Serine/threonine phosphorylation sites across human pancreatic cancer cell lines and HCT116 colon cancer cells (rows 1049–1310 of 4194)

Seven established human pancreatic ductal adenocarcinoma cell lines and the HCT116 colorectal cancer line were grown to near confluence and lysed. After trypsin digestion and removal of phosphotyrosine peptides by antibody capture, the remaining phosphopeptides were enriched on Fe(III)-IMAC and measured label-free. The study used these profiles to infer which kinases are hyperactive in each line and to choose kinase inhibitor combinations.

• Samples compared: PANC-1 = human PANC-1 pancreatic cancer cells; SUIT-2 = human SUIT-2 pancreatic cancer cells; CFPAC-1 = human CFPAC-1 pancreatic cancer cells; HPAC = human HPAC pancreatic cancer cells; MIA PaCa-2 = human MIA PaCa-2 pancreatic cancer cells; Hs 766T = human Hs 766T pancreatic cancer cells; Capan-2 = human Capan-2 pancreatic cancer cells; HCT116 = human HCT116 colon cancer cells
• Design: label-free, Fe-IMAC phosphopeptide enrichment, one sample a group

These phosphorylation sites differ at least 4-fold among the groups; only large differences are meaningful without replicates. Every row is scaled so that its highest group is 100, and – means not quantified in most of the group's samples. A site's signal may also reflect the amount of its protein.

gene	site	accession	description	PANC-1	SUIT-2	CFPAC-1	HPAC	MIA PaCa-2	Hs 766T	Capan-2	HCT116
EHBP1	S335	Q8NDI1	EH domain-binding protein 1	75	–	100	48	30	23	53	8
TACC2	S2512	O95359	Transforming acidic coiled-coil-containing protein 2	100	40	23	–	12	21	–	26
SARG	T535	Q9BW04	Specifically androgen-regulated gene protein	–	–	–	100	–	3	70	–
IRS2	S1176	Q9Y4H2	Insulin receptor substrate 2	3	29	22	100	21	14	–	–
NHSL3	S858	Q9P206	NHS-like protein 3	–	35	58	41	18	100	61	–
SMN1	S28	Q16637	Survival motor neuron protein	42	46	61	24	54	43	37	100
AKAP13	S2345	Q12802	A-kinase anchor protein 13	23	11	100	63	48	97	32	15
LIMCH1	S718	Q9UPQ0	LIM and calponin homology domains-containing protein 1	–	–	4	7	100	–	3	–
MPRIP	S619	Q6WCQ1	Myosin phosphatase Rho-interacting protein	16	100	70	62	70	98	54	11
DBN1	S339	Q16643	Drebrin	18	21	100	18	17	29	18	–
NES	S768	P48681	Nestin	86	46	35	–	100	12	–	2
SHROOM3	S910	Q8TF72	Protein Shroom3	12	26	51	100	20	40	37	18
TMSB4X	T23	P62328	Thymosin beta-4	10	16	10	7	13	100	11	1
ARHGAP23	S623	Q9P227	Rho GTPase-activating protein 23	5	11	75	56	100	21	11	–
ZDHHC5	S380	Q9C0B5	Palmitoyltransferase ZDHHC5	61	64	56	41	79	71	100	22
GRB10	S104	Q13322	Growth factor receptor-bound protein 10	27	15	25	8	21	100	–	16
C6orf132	S558	Q5T0Z8	Uncharacterized protein C6orf132	4	–	17	100	5	2	18	–
TNKS1BP1	S1620 and/or S1621	Q9C0C2	182 kDa tankyrase-1-binding protein	53	31	83	100	53	59	41	18
PODXL	S519	O00592	Podocalyxin	5	7	–	–	–	100	–	–
MLPH	S574	Q9BV36	Melanophilin	7	8	100	82	–	–	24	–
EDC4	S780	Q6P2E9	Enhancer of mRNA-decapping protein 4	35	100	72	48	34	74	18	3
AHNAK	S4960	Q09666	Neuroblast differentiation-associated protein AHNAK	100	21	39	22	33	12	11	4
NGDN	S143	Q8NEJ9	Neuroguidin	50	100	68	38	53	25	21	48
DSN1	S58	Q9H410	Kinetochore-associated protein DSN1 homolog	–	86	19	38	100	95	81	94
STRN4	S53	Q9NRL3	Striatin-4	31	26	100	69	18	97	25	20
TLE4	S292	Q04727	Transducin-like enhancer protein 4	–	2	4	5	100	11	–	–
DOCK9	S1275	Q9BZ29	Dedicator of cytokinesis protein 9	20	79	89	75	29	100	30	14
PRPSAP1	S215	Q14558	Phosphoribosyl pyrophosphate synthase-associated protein 1	100	29	42	27	16	34	42	66
SORBS3	S545	O60504	Vinexin	51	100	58	60	95	2	46	79
MTCL1	S776	Q9Y4B5	Microtubule cross-linking factor 1	25	100	22	13	43	38	10	22
EPB41L1	S639	Q9H4G0	Band 4.1-like protein 1	–	11	27	100	9	95	–	7
ARHGEF10	S379	O15013	Rho guanine nucleotide exchange factor 10	11	7	10	6	11	100	25	34
MARCKSL1	T178	P49006	MARCKS-related protein	45	51	87	33	–	23	68	100
LLGL2	S961 and/or S965	Q6P1M3	LLGL scribble cell polarity complex component 2	13	4	33	34	–	–	100	76
MAP7	S183	Q14244	Ensconsin	–	22	14	42	7	–	38	100
PWP1	S57	Q13610	Periodic tryptophan protein 1 homolog	49	28	15	19	61	55	16	100
TNKS1BP1	S1024	Q9C0C2	182 kDa tankyrase-1-binding protein	30	24	42	30	44	100	79	7
LMNA	S404 and/or S407	P02545	Prelamin-A/C	35	25	57	100	15	66	34	21
AKAP12	S505	Q02952	A-kinase anchor protein 12	–	–	1	–	17	–	8	100
SPTBN1	S2138	Q01082	Spectrin beta chain, non-erythrocytic 1	30	54	100	29	25	22	35	16
CRACDL	S75	Q6NV74	CRACD-like protein	3	–	–	–	–	100	4	–
DTD1	S197	Q8TEA8	D-aminoacyl-tRNA deacylase 1	21	45	82	90	100	73	75	72
TP53I11	S14	O14683	Tumor protein p53-inducible protein 11	100	13	6	42	3	2	8	23
SEPTIN9	T142	Q9UHD8	Septin-9	100	47	22	13	12	16	12	6
LMO7	S751	Q8WWI1	LIM domain only protein 7	<1	–	24	100	12	17	21	–
TNS1	S1373	Q9HBL0	Tensin-1	–	–	–	–	26	100	–	8
HIRIP3	S223 and/or S227	Q9BW71	HIRA-interacting protein 3	31	13	25	16	63	48	100	63
DENR	S73	O43583	Density-regulated protein	100	91	60	22	64	27	51	32
HUWE1	S3373	Q7Z6Z7	E3 ubiquitin-protein ligase HUWE1	100	71	22	13	34	22	21	21
LMNA	S616	P02545	Prelamin-A/C	31	16	42	81	15	23	39	100
CHAF1B	S429	Q13112	Chromatin assembly factor 1 subunit B	27	58	13	16	67	41	36	100
RPLP0/RPLP0P6	S304	P05388	Large ribosomal subunit protein uL10	–	12	17	32	52	22	16	100
DSP	S2825	P15924	Desmoplakin	–	19	100	43	17	25	63	54
DSP	S2821	P15924	Desmoplakin	–	19	100	43	17	25	–	54
ITPKA	S20	P23677	Inositol-trisphosphate 3-kinase A	8	9	100	2	2	5	–	23
ABCC1	S915	P33527	Multidrug resistance-associated protein 1	48	14	–	9	–	100	–	–
FNDC3B	S208	Q53EP0	Fibronectin type III domain-containing protein 3B	28	24	55	35	20	15	100	14
MICALL1	S471	Q8N3F8	MICAL-like protein 1	26	11	26	100	–	69	38	13
EPS8L3	S441	Q8TE67	Epidermal growth factor receptor kinase substrate 8-like protein 3	–	15	100	–	–	–	29	–
TNKS1BP1	S893	Q9C0C2	182 kDa tankyrase-1-binding protein	57	41	69	54	57	100	77	13
ACTN4/ACTN2/ACTN3/…	S159	O43707	Alpha-actinin-4	15	16	100	52	28	19	8	6
JCAD	S757	Q9P266	Junctional cadherin 5-associated protein	100	–	29	51	–	–	–	15
IVNS1ABP	S338	Q9Y6Y0	Influenza virus NS1A-binding protein	16	26	26	–	–	100	–	–
AHNAK	S115	Q09666	Neuroblast differentiation-associated protein AHNAK	100	35	23	40	43	35	26	3
RRP1B	S732	Q14684	Ribosomal RNA processing protein 1 homolog B	30	56	18	14	35	20	19	100
EIF3F	S258	O00303	Eukaryotic translation initiation factor 3 subunit F	76	44	22	25	100	29	27	51
PPP2R5D	S573	Q14738	Serine/threonine-protein phosphatase 2A 56 kDa regulatory subunit delta isoform	44	100	37	21	18	35	29	62
CRACDL	S490	Q6NV74	CRACD-like protein	–	–	3	–	–	100	4	–
WDR44	S5	Q5JSH3	WD repeat-containing protein 44	100	28	77	–	–	29	60	24
RAB11FIP5	S307	Q9BXF6	Rab11 family-interacting protein 5	44	75	51	54	86	100	55	15
KCTD12	S187	Q96CX2	BTB/POZ domain-containing protein KCTD12	–	–	–	7	–	100	–	4
MISP	T287	Q8IVT2	Mitotic interactor and substrate of PLK1	–	40	22	100	4	–	–	8
LMO7	S706	Q8WWI1	LIM domain only protein 7	–	15	18	100	24	26	10	–
RALGPS2	T361	Q86X27	Ras-specific guanine nucleotide-releasing factor RalGPS2	15	40	71	100	39	–	99	25
MACF1	S442	O94854-2	Microtubule-actin cross-linking factor 1, isoforms 6/7	26	94	100	42	15	20	15	10
PAK4	S291	O96013	Serine/threonine-protein kinase PAK 4	100	20	7	5	–	–	–	–
CHAMP1	S445 and/or S452	Q96JM3	Chromosome alignment-maintaining phosphoprotein 1	32	77	12	20	100	55	72	94
XRCC6	S477	P12956	X-ray repair cross-complementing protein 6	86	55	100	45	18	49	–	44
RNF213	S1258	Q63HN8	E3 ubiquitin-protein ligase RNF213	100	17	22	29	28	15	52	9
TP53BP1	S1426	Q12888	TP53-binding protein 1	75	45	39	–	100	30	64	23
NUF2	S247	Q9BZD4	Kinetochore protein Nuf2	66	80	21	31	98	100	69	64
ARHGEF16	S6	Q5VV41	Rho guanine nucleotide exchange factor 16	11	11	54	77	4	15	100	26
IFI16	S106	Q16666	Gamma-interferon-inducible protein 16	–	–	22	20	21	100	16	–
ITGB4	T1504	P16144	Integrin beta-4	5	<1	100	<1	29	31	76	–
AHNAK2	S4785	Q8IVF2	Protein AHNAK2	100	36	49	9	19	–	–	–
FMNL1	S1031	O95466	Formin-like protein 1	19	33	100	–	42	7	4	–
PDLIM5	S137	Q96HC4	PDZ and LIM domain protein 5	19	–	84	57	9	10	–	100
STX12	S142	Q86Y82	Syntaxin-12	14	22	6	55	–	100	52	44
MEF2A	S98	Q02078	Myocyte-specific enhancer factor 2A	6	10	11	24	18	100	32	11
AHNAK	S176	Q09666	Neuroblast differentiation-associated protein AHNAK	100	–	99	–	–	–	–	7
NHSL3	S929	Q9P206	NHS-like protein 3	34	26	89	100	25	39	64	24
CAVIN2	S288	O95810	Caveolae-associated protein 2	2	73	2	2	95	100	–	–
SPATA13	T251	Q96N96	Spermatogenesis-associated protein 13	2	36	–	100	4	3	–	31
MARCKSL1	S104	P49006	MARCKS-related protein	100	76	37	11	19	92	20	47
PRAG1	S745	Q86YV5	Inactive tyrosine-protein kinase PRAG1	29	–	–	100	–	28	17	21
CCNL1	S338	Q9UK58	Cyclin-L1	36	58	65	73	100	19	49	29
MARCKS	S145	P29966	Myristoylated alanine-rich C-kinase substrate	43	40	66	100	42	83	54	21
MCM2	T25	P49736	DNA replication licensing factor MCM2	–	–	19	40	–	–	–	100
MAP1B	S2072	P46821	Microtubule-associated protein 1B	100	45	83	13	–	7	–	–
FARP1	S427	Q9Y4F1	FERM, ARHGEF and pleckstrin domain-containing protein 1	38	48	21	77	75	28	100	36
DIAPH3	S1093	Q9NSV4	Protein diaphanous homolog 3	21	64	13	16	100	58	23	5
CAST	S366	P20810	Calpastatin	6	14	100	36	2	45	6	3
MACF1	S4521	Q9UPN3	Microtubule-actin cross-linking factor 1, isoforms 1/2/3/4/5	100	70	85	33	68	38	26	13
SMN1	T68	Q16637	Survival motor neuron protein	33	33	–	7	18	23	15	100
FLNB	S1505	O75369	Filamin-B	13	100	59	62	34	42	44	6
ATP2B1	S1155	P20020	Plasma membrane calcium-transporting ATPase 1	67	36	17	100	40	24	61	38
LIMCH1	S233	Q9UPQ0	LIM and calponin homology domains-containing protein 1	–	–	17	25	100	–	14	–
PKP2	S155	Q99959	Plakophilin-2	–	15	60	100	18	6	60	14
PATL1	S179	Q86TB9	Protein PAT1 homolog 1	39	49	100	74	82	24	61	25
ZC3H8	S77	Q8N5P1	Zinc finger CCCH domain-containing protein 8	19	23	9	38	51	28	13	100
TAOK3	S324	Q9H2K8	Serine/threonine-protein kinase TAO3	33	28	24	18	77	66	100	15
WWTR1	S89	Q9GZV5	WW domain-containing transcription regulator protein 1	76	46	100	8	–	11	12	12
DDX10	T577	Q13206	Probable ATP-dependent RNA helicase DDX10	28	21	8	15	24	13	15	100
MARK3	S469	P27448	MAP/microtubule affinity-regulating kinase 3	50	71	100	41	82	24	70	33
GPHN	T198	Q9NQX3	Gephyrin	–	–	100	–	–	–	–	2
ITGB4	T1487	P16144	Integrin beta-4	–	12	75	53	43	37	100	–
ZMYND8	S486	Q9ULU4	MYND-type zinc finger-containing chromatin reader ZMYND8	62	59	77	93	100	38	91	18
MICALL2	S649 and/or S658 and/or S660	Q8IY33	MICAL-like protein 2	100	14	45	71	17	–	12	8
EIF4A3	S12	P38919	Eukaryotic initiation factor 4A-III	22	29	28	–	–	45	44	100
PKP2	S151	Q99959	Plakophilin-2	–	16	58	100	27	11	89	14
BRD4	S1083	O60885	Bromodomain-containing protein 4	35	35	29	–	37	20	100	36
MAP3K20	S633	Q9NYL2	Mitogen-activated protein kinase kinase kinase 20	100	22	29	–	33	13	31	21
ITPRID2	S466	P28290	Protein ITPRID2	3	5	–	–	–	24	28	100
MICALL1	S612	Q8N3F8	MICAL-like protein 1	17	13	42	100	32	73	20	–
PFKFB2	S483	O60825	6-phosphofructo-2-kinase/fructose-2,6-bisphosphatase 2	22	3	13	23	17	100	14	6
BRD1	S1055	O95696	Bromodomain-containing protein 1	18	33	–	100	–	20	22	39
BRD1	S1052	O95696	Bromodomain-containing protein 1	–	33	–	100	–	20	22	39
MYBBP1A	S1267	Q9BQG0	Myb-binding protein 1A	69	100	12	21	48	42	14	61
NME1/NME2/NME2P1	T94	P15531	Nucleoside diphosphate kinase A	46	32	100	38	28	22	30	29
SSB	S92	P05455	Lupus La protein	49	45	100	–	39	22	27	37
PPIG	S716	Q13427	Peptidyl-prolyl cis-trans isomerase G	23	26	36	100	63	16	68	99
NSFL1C	S140	Q9UNZ2	NSFL1 cofactor p47	93	59	100	23	72	61	70	53
NES	S934	P48681	Nestin	100	29	43	–	37	8	–	–
TNK1	S502	Q13470	Non-receptor tyrosine-protein kinase TNK1	21	22	16	41	11	4	39	100
TNK1	S519	Q13470	Non-receptor tyrosine-protein kinase TNK1	–	22	–	41	–	–	39	100
PPP4R3A	S741	Q6IN85	Serine/threonine-protein phosphatase 4 regulatory subunit 3A	27	19	100	54	22	8	–	66
C6orf132	S279	Q5T0Z8	Uncharacterized protein C6orf132	5	6	42	100	5	–	27	–
EPS8	S625	Q12929	Epidermal growth factor receptor kinase substrate 8	15	32	71	100	–	8	34	23
ZNF639	S60	Q9UID6	Zinc finger protein 639	26	20	15	24	31	32	19	100
SRRM2	S1064	Q9UQ35	Serine/arginine repetitive matrix protein 2	28	61	100	52	18	57	66	27
SRRM2	S1069	Q9UQ35	Serine/arginine repetitive matrix protein 2	87	61	100	52	71	18	66	85
TACC1	S276	O75410	Transforming acidic coiled-coil-containing protein 1	6	36	100	40	6	74	11	25
PTPN14	S809	Q15678	Tyrosine-protein phosphatase non-receptor type 14	82	23	100	64	85	56	52	17
MAP1B	S2271	P46821	Microtubule-associated protein 1B	100	24	24	2	–	6	2	3
HNRNPA2B1	S259	P22626	Heterogeneous nuclear ribonucleoproteins A2/B1	37	56	18	16	100	29	40	57
RPLP2/RPLP1	S102	P05387	Large ribosomal subunit protein P2	35	22	100	48	32	38	30	39
DDX20	S532	Q9UHI6	Probable ATP-dependent RNA helicase DDX20	24	28	–	–	16	19	11	100
TNIK	S764	Q9UKE5	TRAF2 and NCK-interacting protein kinase	–	–	18	31	28	1	23	100
INTS3	S537	Q68E01	Integrator complex subunit 3	64	42	23	69	100	95	84	58
EIF4G1	S1147	Q04637	Eukaryotic translation initiation factor 4 gamma 1	33	28	18	9	51	31	17	100
NCK1	S166	P16333	SH2/SH3 adapter protein NCK1	39	25	100	28	26	29	22	31
NHSL1	S1233	Q5SYE7	NHS-like protein 1	66	100	–	33	30	47	16	26
ITPRID2	S866	P28290	Protein ITPRID2	18	–	100	17	5	–	15	21
VIM	S34	P08670	Vimentin	100	–	–	–	6	–	–	–
PDLIM1	S90	O00151	PDZ and LIM domain protein 1	40	9	65	17	7	100	20	5
TFAP4	S124	Q01664	Transcription factor AP-4	12	41	19	56	–	66	80	100
BAIAP2	T340	Q9UQB8	BAR/IMD domain-containing adapter protein 2	70	23	100	32	50	17	44	65
RPLP2	S17	P05387	Large ribosomal subunit protein P2	100	88	49	69	91	18	17	32
SRSF3	S5	P84103	Serine/arginine-rich splicing factor 3	27	30	100	26	42	18	28	34
ABCC4	T646	O15439	ATP-binding cassette sub-family C member 4	38	100	7	12	61	18	30	21
ARHGEF12	T736	Q9NZN5	Rho guanine nucleotide exchange factor 12	100	60	23	33	19	33	54	30
JUP	S182	P14923	Junction plakoglobin	21	–	100	5	–	4	15	–
PRRC2A	S1386	P48634	Protein PRRC2A	41	100	66	37	–	33	22	80
NMD3	S468	Q96D46	60S ribosomal export protein NMD3	20	26	16	22	27	22	15	100
RPS6KB1	S447	P23443	Ribosomal protein S6 kinase beta-1	33	75	41	100	33	10	25	100
ANLN	S517	Q9NQW6	Anillin	–	84	53	13	–	100	–	–
PHLDB2	S489	Q86SQ0	Pleckstrin homology-like domain family B member 2	3	8	19	9	46	100	10	6
FLYWCH2	S21	Q96CP2	FLYWCH family member 2	100	70	15	–	84	35	38	58
RALGPS2	S422	Q86X27	Ras-specific guanine nucleotide-releasing factor RalGPS2	–	15	77	100	13	–	83	7
MAP1B	S1322	P46821	Microtubule-associated protein 1B	58	31	100	15	–	11	–	–
TNS4	S350	Q8IZW8	Tensin-4	–	28	–	21	–	100	9	5
PDLIM2	S197	Q96JY6	PDZ and LIM domain protein 2	6	19	100	17	68	79	16	8
CDCA3	S68	Q99618	Cell division cycle-associated protein 3	47	100	27	24	44	21	49	38
FOXK1	S213 and/or S223	P85037	Forkhead box protein K1	74	74	17	16	100	71	44	53
RHBDF2	S177	Q6PJF5	Inactive rhomboid protein 2	100	13	44	–	15	26	86	57
STK17A	S28	Q9UEE5	Serine/threonine-protein kinase 17A	–	100	32	–	26	70	15	18
KRT8	S36	P05787	Keratin, type II cytoskeletal 8	37	–	–	100	–	7	–	10
TP53BP1	S1758 and/or S1759	Q12888	TP53-binding protein 1	100	32	49	64	65	58	97	16
RNMT	T77	O43148	mRNA cap guanine-N(7) methyltransferase	30	39	–	–	100	29	20	87
CDC42EP1	S192	Q00587	Cdc42 effector protein 1	100	53	81	66	30	3	6	52
ARHGEF2	S932	Q92974	Rho guanine nucleotide exchange factor 2	100	59	60	37	23	24	12	38
DNTTIP2	S117	Q5QJE6	Deoxynucleotidyltransferase terminal-interacting protein 2	54	62	12	–	99	82	33	100
PCM1	T530 and/or S533 and/or S537	Q15154	Pericentriolar material 1 protein	14	38	14	23	26	100	36	46
BACC1	S96	Q8IXM2	BPTF-associated chromatin complex component 1	40	53	18	14	100	26	53	23
SP110	S256	Q9HB58	Sp110 nuclear body protein	–	–	–	–	15	100	28	–
HMGA1	S44	P17096	High mobility group protein HMG-I/HMG-Y	9	11	6	–	13	–	7	100
LIMD2	S29	Q9BT23	LIM domain-containing protein 2	25	25	85	18	28	100	2	11
MYO18A	S1067	Q92614	Unconventional myosin-XVIIIa	24	27	100	25	44	7	40	12
MYO18A	S1069	Q92614	Unconventional myosin-XVIIIa	24	27	100	–	44	–	40	–
ARHGAP32	S706	A7KAX9	Rho GTPase-activating protein 32	67	37	100	57	39	19	75	36
DENND4C	S968 and/or S973	Q5VZ89	DENN domain-containing protein 4C	20	78	63	100	55	45	90	48
EIF3C/EIF3CL	S166 and/or S178 and/or S181	Q99613	Eukaryotic translation initiation factor 3 subunit C	19	28	28	–	43	55	35	100
EEPD1	S173	Q7L9B9	Endonuclease/exonuclease/phosphatase family domain-containing protein 1	100	34	23	18	13	17	31	10
RIOK2	S442	Q9BVS4	Serine/threonine-protein kinase RIO2	–	–	–	–	–	5	–	100
AKT1S1	S202 and/or S203	Q96B36	Proline-rich AKT1 substrate 1	52	36	13	61	42	61	58	100
FMNL1	S184	O95466	Formin-like protein 1	8	18	100	–	42	–	3	–
ITPR3	S934	Q14573	Inositol 1,4,5-trisphosphate-gated calcium channel ITPR3	17	5	65	60	100	14	39	18
C1orf226	S223	A1L170	Uncharacterized protein C1orf226	68	–	8	100	23	34	22	17
AHNAK2	S260	Q8IVF2	Protein AHNAK2	100	47	85	22	46	17	20	–
NOC2L	S56	Q9Y3T9	Nucleolar complex protein 2 homolog	73	90	17	27	100	83	35	100
HJURP	S473	Q8NCD3	Holliday junction recognition protein	75	92	22	26	100	43	–	–
PHLDB1	S404	Q86UU1	Pleckstrin homology-like domain family B member 1	100	28	22	5	28	48	27	8
RPS6	S247	P62753	Small ribosomal subunit protein eS6	–	7	11	5	8	–	–	100
BRF1	S553	Q92994	Transcription factor IIIB 90 kDa subunit	33	58	17	43	52	31	44	100
PRKAR1B	S83	P31321	cAMP-dependent protein kinase type I-beta regulatory subunit	100	17	8	18	35	45	28	32
MVD	S96	P53602	Diphosphomevalonate decarboxylase	30	25	100	38	55	62	74	73
MAP1B	S1265	P46821	Microtubule-associated protein 1B	62	38	100	18	–	15	8	7
CDC42EP4	S174	Q9H3Q1	Cdc42 effector protein 4	19	36	100	31	9	16	51	8
RSL1D1	T465	O76021	Ribosomal L1 domain-containing protein 1	28	30	11	7	52	49	23	100
NOB1	S184	Q9ULX3	RNA-binding protein NOB1	100	78	23	36	48	37	16	77
IRS1	S270	P35568	Insulin receptor substrate 1	50	59	39	100	21	19	26	–
SMC3	S1067	Q9UQE7	Structural maintenance of chromosomes protein 3	49	50	33	79	76	100	85	25
BCAR3	S78	O75815	Breast cancer anti-estrogen resistance protein 3	15	48	100	49	8	56	–	–
STK10	S191	O94804	Serine/threonine-protein kinase 10	–	28	43	25	69	100	30	19
NSRP1	S248 and/or S254 and/or S255	Q9H0G5	Nuclear speckle splicing regulatory protein 1	–	62	16	64	56	29	34	100
PLEC	T4623	Q15149	Plectin	–	–	–	25	100	5	–	12
ARHGAP29	S1185	Q52LW3	Rho GTPase-activating protein 29	100	38	–	17	–	18	–	40
UBE4B	S88	O95155	Ubiquitin conjugation factor E4 B	62	34	13	–	–	100	54	29
NOL8	T888 and/or S890	Q76FK4	Nucleolar protein 8	26	39	16	68	70	63	47	100
NUP98	S839	P52948	Nuclear pore complex protein Nup98-Nup96	100	48	14	–	24	24	37	59
PHLDB2	S334	Q86SQ0	Pleckstrin homology-like domain family B member 2	–	22	30	29	100	66	–	12
TPX2	T369	Q9ULW0	Targeting protein for Xklp2	56	57	40	14	69	100	51	43
TCOF1	S1257	Q13428	Treacle protein	31	100	17	–	96	71	47	80
SAMD4B	S557	Q5PRF9	Protein Smaug homolog 2	100	–	10	–	6	7	10	3
SRSF8	S156	Q9BRL6	Serine/arginine-rich splicing factor 8	–	26	30	68	26	13	40	100
MAP2	S1155	P11137	Microtubule-associated protein 2	–	–	7	–	4	100	5	3
LARP1	T649	Q6PKG0	La-related protein 1	44	43	48	22	25	51	100	18
PSMG1	T18	O95456	Proteasome assembly chaperone 1	8	–	3	–	40	21	–	100
PHF6	S145	Q8IWS0	PHD finger protein 6	67	83	–	16	61	100	55	75
CAMK2D	S330	Q13557	Calcium/calmodulin-dependent protein kinase type II subunit delta	–	–	–	–	11	100	20	–
TLE4	S245 and/or S250 and/or S264	Q04727	Transducin-like enhancer protein 4	–	–	–	–	100	–	3	–
GPALPP1	S105	Q8IXQ4	GPALPP motifs-containing protein 1	28	39	22	59	73	100	74	51
YTHDC1	S424	Q96MU7	YTH domain-containing protein 1	100	51	19	30	31	7	34	88
NAP1L1	S143	P55209	Nucleosome assembly protein 1-like 1	100	23	–	–	17	19	6	17
CDS2	S33	O95674	Phosphatidate cytidylyltransferase 2	61	31	100	84	24	51	75	20
SMARCA4	S1452	P51532	SWI/SNF-related matrix-associated actin-dependent regulator of chromatin subfamily A member 4	–	27	36	41	31	18	–	100
EIF4G3	S495	O43432	Eukaryotic translation initiation factor 4 gamma 3	100	44	35	51	52	100	47	23
RAP1GAP	S484	P47736	Rap1 GTPase-activating protein 1	3	–	100	5	–	–	11	18
HDGFL2	S454	Q7Z4V5	Hepatoma-derived growth factor-related protein 2	32	45	26	29	22	54	73	100
DDX21	S168 and/or S171	Q9NR30	Nucleolar RNA helicase 2	100	96	47	42	37	46	20	57
MAP2	S285	P11137	Microtubule-associated protein 2	33	–	–	3	7	100	8	6
CEP170/CEP170P1	S1529	Q5SW79	Centrosomal protein of 170 kDa	100	62	69	17	35	78	–	22
SRRM2	S875	Q9UQ35	Serine/arginine repetitive matrix protein 2	29	23	17	24	38	–	47	100
TMEM87A	S540	Q8NBN3	Transmembrane protein 87A	50	69	87	100	20	38	53	38
AHNAK	S5746 and/or S5749	Q09666	Neuroblast differentiation-associated protein AHNAK	62	26	76	73	100	73	57	15
BAG3	T285	O95817	BAG family molecular chaperone regulator 3	100	63	94	23	17	88	18	10
SH2D3A	S125	Q9BRG2	SH2 domain-containing protein 3A	–	14	60	100	11	–	47	51
NCL	T106	P19338	Nucleolin	18	31	20	8	53	100	35	39
STOML2	T327	Q9UJZ1	Stomatin-like protein 2, mitochondrial	63	24	47	59	79	16	22	100
AMOTL2	S670	Q9Y2J4	Angiomotin-like protein 2	–	–	18	–	100	11	–	–
CTNNB1	S191	P35222	Catenin beta-1	23	6	100	50	–	35	84	12
IGFBP3	S201	P17936	Insulin-like growth factor-binding protein 3	–	11	24	15	100	–	8	–
TMEM132A	S529	Q24JP5	Transmembrane protein 132A	–	18	–	–	13	100	–	–
PRKCA	T638	P17252	Protein kinase C alpha type	56	45	100	47	44	69	29	19
SPTBN2	S2171	O15020	Spectrin beta chain, non-erythrocytic 2	–	18	29	100	84	22	47	10
ABLIM1	S587	O14639	Actin-binding LIM protein 1	23	21	34	31	27	100	25	17
SORBS1	S350	Q9BX66	Sorbin and SH3 domain-containing protein 1	11	–	8	11	–	6	100	10
PKP2	S293	Q99959	Plakophilin-2	–	–	100	–	42	–	3	–
PCDH1	S949	Q08174	Protocadherin-1	–	14	50	35	9	34	100	–
AJUBA	S119	Q96IF1	LIM domain-containing protein ajuba	83	36	89	–	46	100	14	13
SULT2B1	S318	O00204	Sulfotransferase 2B1	–	–	4	–	–	–	100	–
MAP1B	S1154	P46821	Microtubule-associated protein 1B	44	14	100	9	–	–	–	–